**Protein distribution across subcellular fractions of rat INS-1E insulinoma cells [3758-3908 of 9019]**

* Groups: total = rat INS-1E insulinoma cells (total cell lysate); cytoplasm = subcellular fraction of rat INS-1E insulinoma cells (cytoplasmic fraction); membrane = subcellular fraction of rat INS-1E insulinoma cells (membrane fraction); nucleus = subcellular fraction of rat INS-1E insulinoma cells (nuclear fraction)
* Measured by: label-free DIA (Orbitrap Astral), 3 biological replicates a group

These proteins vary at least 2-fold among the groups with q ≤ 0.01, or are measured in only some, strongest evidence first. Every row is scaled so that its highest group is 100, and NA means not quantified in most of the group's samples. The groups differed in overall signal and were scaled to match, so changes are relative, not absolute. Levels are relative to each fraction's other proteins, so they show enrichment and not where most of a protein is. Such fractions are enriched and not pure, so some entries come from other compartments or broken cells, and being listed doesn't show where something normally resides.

| Gene name | Description | total | cytoplasm | membrane | nucleus |
| --- | --- | --- | --- | --- | --- |
| Scrt1 | Transcriptional repressor scratch 1 | 11 | NA | 14 | 100 |
| Exosc7 | Ribosomal RNA-processing protein 42 | 22 | 11 | 17 | 100 |
| Misp3 | MISP family member 3 | 19 | 6 | NA | 100 |
| Hmgn3 | High mobility group nucleosome-binding domain-containing protein 3 | 6 | 10 | 100 | 12 |
| Hdgfl3 | HDGF like 3 | 11 | 20 | 100 | 54 |
| Grn | Granulin precursor | 49 | 12 | 100 | 15 |
| Tspan31 | Tetraspanin-31 | 75 | 6 | 100 | 32 |
| Slc8a2 | Sodium/calcium exchanger 2 | 42 | 10 | 61 | 100 |
| Ptprj | protein-tyrosine-phosphatase | 45 | 10 | 55 | 100 |
| Tsen2 | tRNA-splicing endonuclease subunit Sen2 | 36 | 100 | 21 | 10 |
| Naxe | NAD(P)H-hydrate epimerase | 38 | 100 | 29 | 8 |
| Paox | Polyamine oxidase | 55 | 100 | 37 | 8 |
| Snrnp48 | Small nuclear ribonucleoprotein U11/U12 subunit 48 | 14 | NA | 13 | 100 |
| Cep76 | Centrosomal protein of 76 kDa | 27 | 34 | 12 | 100 |
| Stx3 | Syntaxin-3 | 100 | 10 | 92 | 93 |
| Incenp | Inner centromere protein | 20 | NA | 12 | 100 |
| Eif2a | Eukaryotic translation initiation factor 2A | 44 | 69 | 100 | 13 |
| Mllt1 | MLLT1, super elongation complex subunit | 34 | 6 | 81 | 100 |
| Lmbrd2 | LMBR1 domain containing 2 | 46 | 12 | 100 | 31 |
| Mlxipl | MLX interacting protein-like | 39 | 100 | 12 | 16 |
| Terf2ip | Telomeric repeat-binding factor 2-interacting protein 1 | 15 | 14 | 29 | 100 |
| Eif4a2 | Eukaryotic initiation factor 4A-II | 37 | 100 | 19 | 14 |
| Rrp12 | Ribosomal RNA processing 12 | 23 | 12 | 41 | 100 |
| Tcn2 | Transcobalamin-2 | 49 | 10 | 100 | 72 |
| Dennd6a | DENN domain containing 6A | 32 | 100 | 14 | 15 |
| Riok1 | Serine/threonine-protein kinase RIO1 | 40 | 100 | 16 | 11 |
| Rel | REL proto-oncogene, NF-kB subunit | 41 | 100 | 10 | 8 |
| Hdlbp | Vigilin | 40 | 11 | 100 | 47 |
| Psme3ip1 | Proteasome activator subunit 3 interacting protein 1 | 47 | 100 | 23 | 10 |
| Tomm20 | Mitochondrial import receptor subunit TOM20 homolog | 13 | NA | 15 | 100 |
| Cdh4 | Cadherin-4 | 17 | NA | 20 | 100 |
| Rras2 | RAS related 2 | 50 | 12 | 100 | 88 |
| Lyrm7 | Complex III assembly factor LYRM7 | 72 | NA | 100 | 10 |
| Mtmr6 | Phosphatidylinositol-3,5-bisphosphate 3-phosphatase MTMR6 | 36 | 100 | 7 | 10 |
| Appbp2 | Amyloid protein-binding protein 2 | 35 | 100 | 10 | 15 |
| Utp23 | UTP23, small subunit processome component | 12 | NA | 13 | 100 |
| Uqcrfs1 | Cytochrome b-c1 complex subunit Rieske, mitochondrial | 12 | NA | 14 | 100 |
| Prpf39 | Pre-mRNA-processing factor 39 | 65 | 100 | 22 | 14 |
| Ints7 | Integrator complex subunit 7 | 20 | 12 | 34 | 100 |
| Ndrg3 | Protein NDRG3-like | 39 | 100 | 13 | 16 |
| Chd1l | Chromodomain helicase DNA binding protein 1-like | 40 | 100 | 20 | 14 |
| Gtpbp6 | Putative GTP-binding protein 6 | 37 | 14 | 100 | 33 |
| Nipal3 | NIPA-like domain containing 3 | 74 | 10 | 100 | 43 |
| Npm3 | Nucleoplasmin-3 | 48 | 11 | 100 | 77 |
| Zfp266 | Zinc finger protein 266 | 17 | 9 | 17 | 100 |
| Dhrsx | Polyprenol dehydrogenase | 34 | NA | 100 | 15 |
| Zfp180 | Zinc finger protein 180 | 14 | 17 | 11 | 100 |
| Zswim9 | Zinc finger SWIM-type containing 9 | 9 | NA | NA | 100 |
| Pcsk6 | Proprotein convertase subtilisin/kexin type 6 | 18 | 4 | 26 | 100 |
| Manbal | Mannosidase beta like | 49 | NA | 100 | 13 |
| Zfp280c | Zinc finger protein 280C | 11 | NA | 26 | 100 |
| Exosc2 | Exosome complex component RRP4 | 20 | 10 | 16 | 100 |
| Ensa | Alpha-endosulfine | 15 | 100 | NA | NA |
| Epn2 | Epsin 2 | 31 | 42 | 13 | 100 |
| Bmp1 | Metalloendopeptidase | 19 | 6 | 22 | 100 |
| Fmr1 | Fragile X messenger ribonucleoprotein 1 | 30 | 11 | 25 | 100 |
| Tubb4b | Tubulin beta chain | 30 | 100 | 10 | 47 |
| Ppp2r2c | Serine/threonine-protein phosphatase 2A 55 kDa regulatory subunit B gamma isoform | 42 | 100 | 13 | 37 |
| Ahcyl1 | Adenosylhomocysteinase-like 1 | 37 | 100 | 14 | 13 |
| Tbp | TATA box binding protein | 17 | 13 | 16 | 100 |
| Ndufa11 | NADH dehydrogenase [ubiquinone] 1 alpha subcomplex subunit 11 | 14 | NA | 17 | 100 |
| Tbc1d10a | TBC1 domain family, member 10a | 42 | 100 | 27 | 11 |
| Mt-nd4 | NADH-ubiquinone oxidoreductase chain 4 | 16 | NA | 17 | 100 |
| Znf513 | Zinc finger protein 513 | 11 | NA | 24 | 100 |
| Dhx38 | RNA helicase | 20 | 11 | 40 | 100 |
| Afap1 | Actin filament-associated protein 1 | 15 | NA | 25 | 100 |
| Alg3 | Dol-P-Man:Man(5)GlcNAc(2)-PP-Dol alpha-1,3-mannosyltransferase | 24 | NA | 100 | 15 |
| Mynn | Myoneurin | 13 | 8 | 17 | 100 |
| Ptprk | protein-tyrosine-phosphatase | 35 | 12 | 51 | 100 |
| Ndufb3 | NADH dehydrogenase [ubiquinone] 1 beta subcomplex subunit 3 | 17 | NA | 11 | 100 |
| Txnrd2 | Thioredoxin reductase 2, mitochondrial | 45 | NA | 100 | 8 |
| Tmem9b | TMEM9 domain family, member B | 49 | 13 | 100 | 29 |
| Pcyt1b | choline-phosphate cytidylyltransferase | 31 | 100 | 7 | NA |
| Nos1ap | Carboxyl-terminal PDZ ligand of neuronal nitric oxide synthase protein | 17 | 12 | 13 | 100 |
| Gcat | Glycine C-acetyltransferase | 33 | NA | 100 | 12 |
| Zc3hav1 | Zinc finger CCCH-type antiviral protein 1 | 37 | 13 | 69 | 100 |
| Smarcd3 | SWI/SNF related, matrix associated, actin dependent regulator of chromatin, subfamily d, member 3 | 13 | NA | 18 | 100 |
| Zbtb11 | Zinc finger and BTB domain-containing protein 11 | 18 | 12 | 11 | 100 |
| Gas6 | Growth arrest-specific protein 6 | 50 | 12 | 100 | 38 |
| Scyl1 | N-terminal kinase-like protein | 58 | 100 | 33 | 13 |
| Cemip2 | hyaluronoglucosaminidase | 51 | 11 | 100 | 81 |
| Mtpap | Mitochondrial poly(A) polymerase | 27 | NA | 100 | 17 |
| Dcaf11 | DDB1- and CUL4-associated factor 11 | 43 | 100 | 13 | 17 |
| Kdm6a | [histone H3]-trimethyl-L-lysine(27) demethylase | 41 | 10 | 100 | 33 |
| Atg2b | Autophagy related 2B | 52 | 100 | 11 | 18 |
| Grip1 | Glutamate receptor interacting protein 1 | 40 | 69 | 14 | 100 |
| Fam118b | Protein FAM118B | 44 | 100 | 8 | 6 |
| Mib1 | E3 ubiquitin-protein ligase MIB1 | 40 | 100 | 14 | 72 |
| Sirt2 | NAD-dependent protein deacetylase | 61 | 100 | 10 | 15 |
| Synrg | Synergin gamma | 38 | 100 | 12 | 29 |
| Tmem11 | Transmembrane protein 11, mitochondrial | 18 | NA | 48 | 100 |
| Wdr70 | WD repeat-containing protein 70 | 57 | 100 | 13 | 67 |
| Nfrkb | Nuclear factor related to kappa-B-binding protein | 43 | 12 | 71 | 100 |
| Ddb1 | Damage-specific DNA binding protein 1 | 43 | 100 | 13 | 24 |
| Rfx6 | DNA-binding protein RFX6 | 20 | 15 | 22 | 100 |
| Slc33a1 | Acetyl-coenzyme A transporter 1 | 31 | NA | 100 | 15 |
| Irgm | Immunity-related GTPase family M protein | 43 | 3 | 100 | 46 |
| Vcp | Transitional endoplasmic reticulum ATPase | 38 | 74 | 12 | 100 |
| Isl1 | Insulin gene enhancer protein ISL-1 | 36 | 16 | 86 | 100 |
| Sqor | Sulfide:quinone oxidoreductase, mitochondrial | 36 | 3 | 100 | 29 |
| Sugp1 | SURP and G patch domain containing 1 | 39 | 9 | 100 | 47 |
| Sgpp1 | Sphingosine-1-phosphate phosphatase 1 | 36 | NA | 100 | 15 |
| Klc3 | Kinesin light chain 3 | 28 | 100 | 13 | 14 |
| Slain2 | SLAIN motif family, member 2 | 32 | 100 | 61 | 14 |
| Emc7 | Endoplasmic reticulum membrane protein complex subunit 7 | 35 | NA | 100 | 15 |
| Pdcd2 | Programmed cell death protein 2 | 62 | 100 | 12 | 21 |
| Tpd52l2 | Tumor protein D54 | 37 | 100 | 16 | 5 |
| Ralgapa1 | Ral GTPase activating protein catalytic subunit alpha 1 | 47 | 100 | 57 | 15 |
| Dennd5a | DENN domain-containing protein 5A | 42 | 100 | 14 | 14 |
| Bax | BCL2 associated X, apoptosis regulator | 34 | 100 | 9 | 25 |
| Kpna3 | Importin subunit alpha | 17 | 28 | 12 | 100 |
| Rce1 | CAAX prenyl protease 2 | 31 | NA | 100 | 17 |
| Zfp324 | Zinc finger protein 324 | 17 | 11 | 19 | 100 |
| Rpp40 | Ribonuclease P protein subunit p40 | 19 | 12 | 13 | 100 |
| Coq6 | Ubiquinone biosynthesis monooxygenase COQ6, mitochondrial | 37 | NA | 100 | 13 |
| Acad8 | Isobutyryl-CoA dehydrogenase, mitochondrial | 35 | NA | 100 | 14 |
| Apex1 | DNA repair nuclease/redox regulator APEX1 | 59 | 100 | 78 | 14 |
| Ugt1a6a | UDP-glucuronosyltransferase | 32 | NA | 100 | 16 |
| Mlst8 | Target of rapamycin complex subunit LST8 | 42 | 100 | 13 | 18 |
| Phf21b | PHD finger protein 21B | 21 | 8 | 40 | 100 |
| Rnf113a2 | Ring finger protein 113A2 | 39 | 100 | 7 | 15 |
| Zfp646 | Zinc finger protein 646 | 14 | NA | 11 | 100 |
| Myo1b | Unconventional myosin-Ib | 16 | 50 | 15 | 100 |
| Custos | Protein CUSTOS | 36 | 100 | 23 | 11 |
| Dcaf13 | DDB1- and CUL4-associated factor 13 | 17 | 12 | 18 | 100 |
| Pus10 | tRNA pseudouridine(55) synthase | 60 | 100 | 31 | 16 |
| Qsox1 | Sulfhydryl oxidase 1 | 66 | 12 | 100 | 33 |
| Srsf12 | Serine and arginine rich splicing factor 12 | 8 | NA | NA | 100 |
| Ireb2 | Iron-responsive element-binding protein 2 | 31 | 100 | 6 | 12 |
| LOC134482856 | U2AF homology motif kinase 1l1 | 17 | 14 | 19 | 100 |
| Pwp1 | PWP1 homolog, endonuclein | 18 | 16 | 12 | 100 |
| Arl15 | ADP-ribosylation factor like GTPase 15 | 69 | 13 | 100 | 82 |
| Szrd1 | SUZ RNA-binding domain-containing | 17 | 100 | 9 | NA |
| Cbx2 | Chromobox 2 | 14 | NA | 23 | 100 |
| Msl3 | MSL complex subunit 3 | 13 | NA | 19 | 100 |
| Washc4 | WASH complex subunit 4 | 52 | 30 | 100 | 15 |
| Ubtd1 | Ubiquitin domain-containing protein 1 | 32 | 6 | 100 | 74 |
| Eif5 | Eukaryotic translation initiation factor 5 | 53 | 100 | 35 | 13 |
| Zfp354c | Zinc finger protein 354C | 10 | NA | 13 | 100 |
| LOC120095871 | Zinc finger protein 431-like | 10 | NA | NA | 100 |
| Nudt9 | ADP-ribose pyrophosphatase, mitochondrial | 56 | 100 | 32 | 12 |
| Uchl5 | Ubiquitin carboxyl-terminal hydrolase | 48 | 100 | 25 | 14 |
| B1WC88 | UPF0729 protein C18orf32 homolog | 83 | 7 | 100 | 16 |
| Zfp748-ps3 | Zinc finger protein 950 like 16 | 8 | NA | NA | 100 |
| Ccdc92 | Coiled-coil domain containing 92 | 38 | 100 | 21 | 15 |
| Fnip1 | Folliculin interacting protein 1 | 26 | 100 | 8 | 14 |
| Ppp2r1a | Protein phosphatase 2 scaffold subunit A alpha | 44 | 100 | 13 | 41 |
| Set | Protein SET | 68 | 100 | 38 | 14 |
| Mospd2 | Motile sperm domain-containing protein 2 | 67 | 13 | 100 | 24 |
| Abcf3 | ATP-binding cassette sub-family F member 3 | 58 | 100 | 25 | 12 |
| Sh3gl3 | Endophilin-A3 | 34 | 100 | 10 | NA |